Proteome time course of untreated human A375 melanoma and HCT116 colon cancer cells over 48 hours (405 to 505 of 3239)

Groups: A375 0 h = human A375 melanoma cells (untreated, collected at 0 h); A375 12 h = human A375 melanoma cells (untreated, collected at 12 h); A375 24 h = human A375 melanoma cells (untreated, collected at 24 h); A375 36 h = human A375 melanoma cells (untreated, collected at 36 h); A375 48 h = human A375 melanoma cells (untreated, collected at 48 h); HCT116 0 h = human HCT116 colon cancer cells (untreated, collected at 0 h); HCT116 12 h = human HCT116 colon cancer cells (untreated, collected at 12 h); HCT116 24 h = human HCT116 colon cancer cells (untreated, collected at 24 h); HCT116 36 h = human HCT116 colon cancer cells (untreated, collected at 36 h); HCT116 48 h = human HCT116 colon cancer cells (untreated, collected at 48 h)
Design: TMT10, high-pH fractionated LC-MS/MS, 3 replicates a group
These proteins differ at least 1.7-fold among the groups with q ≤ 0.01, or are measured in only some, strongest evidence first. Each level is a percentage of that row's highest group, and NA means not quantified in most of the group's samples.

| gene | accession | name | A375 0 h | A375 12 h | A375 24 h | A375 36 h | A375 48 h | HCT116 0 h | HCT116 12 h | HCT116 24 h | HCT116 36 h | HCT116 48 h |
| --- | --- | --- | --- | --- | --- | --- | --- | --- | --- | --- | --- | --- |
| UVRAG | Q9P2Y5 | UV radiation resistance-associated gene protein | 74 | 78 | 87 | 88 | 100 | 35 | 36 | 35 | 37 | 39 |
| AFAP1L2 | Q8N4X5 | Actin filament-associated protein 1-like 2 | 72 | 80 | 95 | 99 | 100 | 20 | 17 | 17 | 18 | 20 |
| ZCCHC17 | Q9NP64 | Zinc finger CCHC domain-containing protein 17 | 61 | 75 | 91 | 91 | 100 | 32 | 33 | 38 | 41 | 43 |
| MPP7 | Q5T2T1 | MAGUK p55 subfamily member 7 | 32 | 36 | 31 | 29 | 30 | 83 | 76 | 81 | 85 | 100 |
| SDC4 | P31431 | Syndecan-4 | 40 | 37 | 30 | 29 | 26 | 100 | 88 | 79 | 65 | 61 |
| JAM3 | Q9BX67 | Junctional adhesion molecule C | 78 | 78 | 94 | 93 | 100 | 26 | 22 | 28 | 27 | 27 |
| RNF113A | O15541 | E3 ubiquitin-protein ligase RNF113A | 75 | 88 | 100 | 97 | 96 | 33 | 37 | 42 | 44 | 44 |
| RAB11FIP1 | Q6WKZ4 | Rab11 family-interacting protein 1 | 42 | 40 | 38 | 35 | 37 | 97 | 95 | 97 | 100 | 99 |
| NOL4L | Q96MY1 | Nucleolar protein 4-like | 58 | 68 | 84 | 94 | 100 | 22 | 19 | 18 | 18 | 19 |
| PEA15 | Q15121 | Astrocytic phosphoprotein PEA-15 | 100 | 71 | 43 | 54 | 55 | 42 | 27 | 16 | 18 | 19 |
| PLAU | P00749 | Urokinase-type plasminogen activator | 12 | 16 | 15 | 16 | 18 | 72 | 89 | 93 | 95 | 100 |
| H1-1 | Q02539 | Histone H1.1 | 91 | 100 | 88 | 83 | 71 | 16 | 14 | 11 | 11 | 12 |
| ERO1B | Q86YB8 | ERO1-like protein beta | 54 | 53 | 66 | 80 | 100 | 23 | 20 | 21 | 23 | 23 |
| PDIA5 | Q14554 | Protein disulfide-isomerase A5 | 43 | 34 | 32 | 36 | 45 | 91 | 92 | 91 | 94 | 100 |
| MKI67 | P46013 | Proliferation marker protein Ki-67 | 81 | 70 | 55 | 43 | 36 | 95 | 95 | 100 | 92 | 87 |
| RHOD | O00212 | Rho-related GTP-binding protein RhoD | 28 | 31 | 28 | 29 | 31 | 88 | 100 | 92 | 83 | 84 |
| WWTR1 | Q9GZV5 | WW domain-containing transcription regulator protein 1 | 93 | 100 | 95 | 85 | 68 | 39 | 36 | 32 | 33 | 31 |
| PTK7 | Q13308 | Inactive tyrosine-protein kinase 7 | 29 | 30 | 31 | 33 | 39 | 79 | 80 | 88 | 92 | 100 |
| NAPA | P54920 | Alpha-soluble NSF attachment protein | 96 | 95 | 100 | 95 | 93 | 53 | 43 | 36 | 38 | 37 |
| PPP1R13L | Q8WUF5 | RelA-associated inhibitor | 26 | 27 | 27 | 27 | 28 | 84 | 88 | 89 | 88 | 100 |
| DMTN | Q08495 | Dematin | 18 | 22 | 14 | 20 | 21 | 69 | 76 | 85 | 91 | 100 |
| GNAS | P63092 | Guanine nucleotide-binding protein G(s) subunit alpha isoforms short | 42 | 63 | 43 | 100 | 48 | 14 | 16 | 17 | 17 | 18 |
| MAPK13 | O15264 | Mitogen-activated protein kinase 13 | 25 | 20 | 19 | 19 | 21 | 99 | 100 | 97 | 100 | 95 |
| TRPV2 | Q9Y5S1 | Transient receptor potential cation channel subfamily V member 2 | 83 | 73 | 79 | 87 | 100 | 30 | 25 | 21 | 22 | 20 |
| PPIG | Q13427 | Peptidyl-prolyl cis-trans isomerase G | 42 | 39 | 37 | 38 | 43 | 100 | 99 | 99 | 96 | 93 |
| ST3GAL4 | Q11206 | CMP-N-acetylneuraminate-beta-galactosamide-alpha-2,3-sialyltransferase 4 | 53 | 59 | 100 | 70 | 66 | 19 | 17 | 19 | 23 | 29 |
| RPP25 | Q9BUL9 | Ribonuclease P protein subunit p25 | 100 | 92 | 91 | 88 | 94 | 23 | 23 | 23 | 23 | 27 |
| PLAA | Q9Y263 | Phospholipase A-2-activating protein | 94 | 97 | 98 | 100 | 95 | 40 | 40 | 41 | 40 | 38 |
| SLC27A2 | O14975 | Long-chain fatty acid transport protein 2 | 23 | 19 | 19 | 18 | 20 | 72 | 83 | 99 | 100 | 100 |
| CCDC102B | Q68D86 | Coiled-coil domain-containing protein 102B | 53 | 58 | 78 | 89 | 100 | 21 | 21 | 21 | 21 | 24 |
| ZEB1 | P37275 | Zinc finger E-box-binding homeobox 1 | 75 | 80 | 82 | 85 | 100 | 22 | 18 | 19 | 19 | 17 |
| EIF2B1 | Q14232 | Translation initiation factor eIF2B subunit alpha | 94 | 100 | 88 | 98 | 88 | 41 | 42 | 40 | 39 | 36 |
| DCBLD2 | Q96PD2 | Discoidin, CUB and LCCL domain-containing protein 2 | 40 | 40 | 41 | 39 | 39 | 83 | 93 | 100 | 96 | 94 |
| CYB5B | O43169 | Cytochrome b5 type B | 22 | 25 | 32 | 31 | 32 | 49 | 53 | 60 | 68 | 100 |
| UBE2S | Q16763 | Ubiquitin-conjugating enzyme E2 S | 94 | 75 | 57 | 43 | 36 | 100 | 100 | 93 | 79 | 67 |
| GLUD2 | P49448 | Glutamate dehydrogenase 2, mitochondrial | 56 | 62 | 69 | 95 | 100 | 27 | 15 | 9 | 14 | 13 |
| GSTT1 | P30711 | Glutathione S-transferase theta-1 | 48 | 49 | 65 | 78 | 100 | 26 | 23 | 22 | 23 | 23 |
| PTGES2 | Q9H7Z7 | Prostaglandin E synthase 2 | 37 | 36 | 38 | 39 | 44 | 81 | 87 | 100 | 92 | 100 |
| F3 | P13726 | Tissue factor | 14 | 12 | 10 | 10 | 12 | 96 | 100 | 83 | 48 | 32 |
| ELAVL4/ELAVL2 | P26378 | ELAV-like protein 4 | 91 | 87 | 95 | 98 | 100 | 25 | 21 | 23 | 26 | 27 |
| SLITRK6 | Q9H5Y7 | SLIT and NTRK-like protein 6 | 100 | 80 | 80 | 79 | 73 | 19 | 18 | 15 | 16 | 16 |
| IL18 | Q14116 | Interleukin-18 | 19 | 16 | 13 | 14 | 16 | 98 | 95 | 87 | 90 | 100 |
| PCBP4 | P57723 | Poly(rC)-binding protein 4 | 74 | 80 | 89 | 100 | 97 | 31 | 28 | 25 | 27 | 27 |
| CPPED1 | Q9BRF8 | Serine/threonine-protein phosphatase CPPED1 | 81 | 84 | 89 | 93 | 100 | 36 | 35 | 38 | 40 | 42 |
| FAM83B | Q5T0W9 | Protein FAM83B | 25 | 30 | 28 | 26 | 25 | 63 | 74 | 88 | 94 | 100 |
| ALDH1L2 | Q3SY69 | Mitochondrial 10-formyltetrahydrofolate dehydrogenase | 71 | 66 | 72 | 81 | 100 | 29 | 29 | 20 | 23 | 20 |
| CALB2 | P22676 | Calretinin | 86 | 100 | 87 | 84 | 77 | 28 | 27 | 26 | 27 | 30 |
| NDUFAF7 | Q7L592 | Protein arginine methyltransferase NDUFAF7, mitochondrial | 73 | 70 | 80 | 85 | 100 | 53 | 39 | 32 | 34 | 36 |
| FRAS1 | Q86XX4 | Extracellular matrix organizing protein FRAS1 | 25 | 25 | 28 | 26 | 28 | 80 | 85 | 99 | 100 | 97 |
| SKIC2 | Q15477 | Superkiller complex protein 2 | 75 | 71 | 83 | 88 | 100 | 42 | 39 | 35 | 36 | 37 |
| AP1S3 | Q96PC3 | AP-1 complex subunit sigma-3 | 34 | 27 | 12 | 13 | 16 | 100 | 84 | 84 | 85 | 81 |
| AKR1C2 | P52895 | Aldo-keto reductase family 1 member C2 | 46 | 60 | 82 | 86 | 100 | 21 | 17 | 12 | 13 | 18 |
| DNM1 | Q05193 | Dynamin-1 | 91 | 85 | 89 | 91 | 100 | 44 | 37 | 30 | 32 | 33 |
| GMPR2 | Q9P2T1 | GMP reductase 2 | 34 | 38 | 44 | 46 | 50 | 76 | 84 | 96 | 100 | 97 |
| CYP2S1 | Q96SQ9 | Cytochrome P450 2S1 | 22 | 21 | 24 | 22 | 24 | 82 | 85 | 85 | 100 | 96 |
| SERPINB9 | P50453 | Serpin B9 | 31 | 27 | 22 | 25 | 27 | 75 | 73 | 76 | 85 | 100 |
| PTER | Q96BW5 | N-acetyltaurine hydrolase | 31 | 35 | 31 | 35 | 48 | 91 | 92 | 92 | 94 | 100 |
| MAP2 | P11137 | Microtubule-associated protein 2 | 52 | 22 | 4 | 5 | 5 | 100 | 47 | 8 | 9 | 10 |
| UNC93B1 | Q9H1C4 | Protein unc-93 homolog B1 | 32 | 37 | 46 | 50 | 53 | 64 | 67 | 83 | 92 | 100 |
| CAV2 | P51636 | Caveolin-2 | 26 | 24 | 22 | 20 | 22 | 69 | 70 | 100 | 73 | 69 |
| METTL5 | Q9NRN9 | rRNA N(6)-adenosine-methyltransferase METTL5 | 38 | 37 | 30 | 30 | 27 | 82 | 100 | 89 | 80 | 66 |
| QKI | Q96PU8 | KH domain-containing RNA-binding protein QKI | 99 | 100 | 100 | 95 | 96 | 33 | 33 | 28 | 28 | 25 |
| GAN | Q9H2C0 | Gigaxonin | 49 | 45 | 42 | 38 | 38 | 94 | 100 | 100 | 97 | 91 |
| TARBP1 | Q13395 | tRNA (guanosine(18)-2'-O)-methyltransferase TARBP1 | 100 | 91 | 84 | 80 | 75 | 43 | 31 | 26 | 25 | 28 |
| CPS1 | P31327 | Carbamoyl-phosphate synthase [ammonia], mitochondrial | 40 | 37 | 35 | 38 | 46 | 82 | 86 | 84 | 90 | 100 |
| MAML2 | Q8IZL2 | Mastermind-like protein 2 | 64 | 70 | 83 | 88 | 100 | 33 | 30 | 30 | 31 | 34 |
| NGFR | P08138 | Tumor necrosis factor receptor superfamily member 16 | 79 | 100 | 91 | 72 | 48 | 17 | 21 | 18 | 18 | 23 |
| ATM | Q13315 | Serine-protein kinase ATM | 71 | 66 | 70 | 79 | 100 | 45 | 39 | 30 | 31 | 32 |
| SULT1A4/SULT1A3 | P0DMN0 | Sulfotransferase 1A4 | 28 | 25 | 27 | 30 | 28 | 52 | 58 | 59 | 69 | 100 |
| HPCAL4 | Q9UM19 | Hippocalcin-like protein 4 | 24 | 27 | 23 | 29 | 33 | 56 | 54 | 52 | 65 | 100 |
| MYL9 | P24844 | Myosin regulatory light polypeptide 9 | 26 | 30 | 37 | 38 | 40 | 80 | 89 | 100 | 96 | 78 |
| DNAJA4 | Q8WW22 | DnaJ homolog subfamily A member 4 | 43 | 35 | 31 | 28 | 26 | 97 | 100 | 97 | 96 | 87 |
| DPYD | Q12882 | Dihydropyrimidine dehydrogenase [NADP(+)] | 55 | 55 | 61 | 71 | 100 | 20 | 20 | 20 | 20 | 20 |
| PLOD2 | O00469 | Procollagen-lysine,2-oxoglutarate 5-dioxygenase 2 | 63 | 68 | 82 | 86 | 100 | 37 | 32 | 34 | 39 | 47 |
| ITGA4 | P13612 | Integrin alpha-4 | 100 | 99 | 100 | 98 | 100 | 18 | 20 | 18 | 17 | 20 |
| PLPP3 | O14495 | Phospholipid phosphatase 3 | 55 | 79 | 96 | 100 | 87 | 27 | 27 | 34 | 31 | 37 |
| MIA | Q16674 | Melanoma-derived growth regulatory protein | 87 | 84 | 90 | 100 | 100 | 54 | 42 | 16 | 22 | 16 |
| LPCAT2 | Q7L5N7 | Lysophosphatidylcholine acyltransferase 2 | 100 | 86 | 92 | 92 | 92 | 40 | 33 | 30 | 31 | 33 |
| PTPN14 | Q15678 | Tyrosine-protein phosphatase non-receptor type 14 | 94 | 92 | 100 | 94 | 95 | 44 | 44 | 41 | 40 | 37 |
| AACS | Q86V21 | Acetoacetyl-CoA synthetase | 80 | 89 | 92 | 94 | 100 | 48 | 42 | 35 | 38 | 39 |
| GLUL | P15104 | Glutamine synthetase | 15 | 16 | 16 | 19 | 23 | 37 | 42 | 51 | 59 | 100 |
| TFRC | P02786 | Transferrin receptor protein 1 | 51 | 52 | 53 | 44 | 34 | 86 | 77 | 100 | 64 | 79 |
| CDC20 | Q12834 | Cell division cycle protein 20 homolog | 66 | 54 | 47 | 37 | 32 | 98 | 100 | 92 | 82 | 67 |
| ECHDC1 | Q9NTX5 | Ethylmalonyl-CoA decarboxylase | 48 | 44 | 39 | 39 | 39 | 97 | 100 | 96 | 98 | 92 |
| SPR | P35270 | Sepiapterin reductase | 39 | 42 | 48 | 47 | 47 | 75 | 78 | 88 | 90 | 100 |
| KCTD15 | Q96SI1 | BTB/POZ domain-containing protein KCTD15 | 98 | 100 | 99 | 92 | 87 | 43 | 37 | 39 | 36 | 33 |
| MRI1 | Q9BV20 | Methylthioribose-1-phosphate isomerase | 88 | 95 | 96 | 100 | 91 | 28 | 28 | 28 | 30 | 31 |
| SPRY2 | O43597 | Protein sprouty homolog 2 | 87 | 78 | 78 | 85 | 100 | 28 | 21 | 17 | 18 | 18 |
| POSTN | Q15063 | Periostin | 83 | 59 | 42 | 34 | 33 | 100 | 80 | 48 | 37 | 30 |
| CD99L2 | Q8TCZ2 | CD99 antigen-like protein 2 | 75 | 83 | 71 | 100 | 84 | 22 | 17 | 21 | 20 | 28 |
| FN3K | Q9H479 | Fructosamine-3-kinase | 18 | 22 | 20 | 25 | 25 | 61 | 67 | 68 | 84 | 100 |
| GNG11 | P61952 | Guanine nucleotide-binding protein G(I)/G(S)/G(O) subunit gamma-11 | 83 | 86 | 100 | 76 | 55 | 12 | 13 | 16 | 14 | 15 |
| VNN1 | O95497 | Pantetheinase | 31 | 57 | 38 | 23 | 34 | 57 | 100 | 51 | 38 | 32 |
| ZBTB38 | Q8NAP3 | Zinc finger and BTB domain-containing protein 38 | 57 | 66 | 77 | 86 | 100 | 18 | 20 | 24 | 23 | 25 |
| ACO1 | P21399 | Cytoplasmic aconitate hydratase | 45 | 39 | 40 | 43 | 52 | 78 | 71 | 75 | 83 | 100 |
| MAGEA11 | P43364 | Melanoma-associated antigen 11 | 100 | 92 | 80 | 72 | 69 | 45 | 30 | 21 | 21 | 20 |
| KLF16 | Q9BXK1 | Krueppel-like factor 16 | 49 | 44 | 39 | 36 | 34 | 100 | 98 | 94 | 94 | 84 |
| SRGAP2 | O75044 | SLIT-ROBO Rho GTPase-activating protein 2 | 71 | 72 | 83 | 85 | 100 | 41 | 37 | 38 | 40 | 42 |
| PYROXD2 | Q8N2H3 | Pyridine nucleotide-disulfide oxidoreductase domain-containing protein 2 | 47 | 49 | 50 | 62 | 100 | 33 | 31 | 19 | 21 | 25 |
| ASRGL1 | Q7L266 | Isoaspartyl peptidase/L-asparaginase | 46 | 36 | 27 | 26 | 23 | 100 | 92 | 81 | 91 | 99 |
| UGP2 | Q16851 | UTP--glucose-1-phosphate uridylyltransferase | 91 | 92 | 100 | 100 | 98 | 40 | 43 | 44 | 46 | 49 |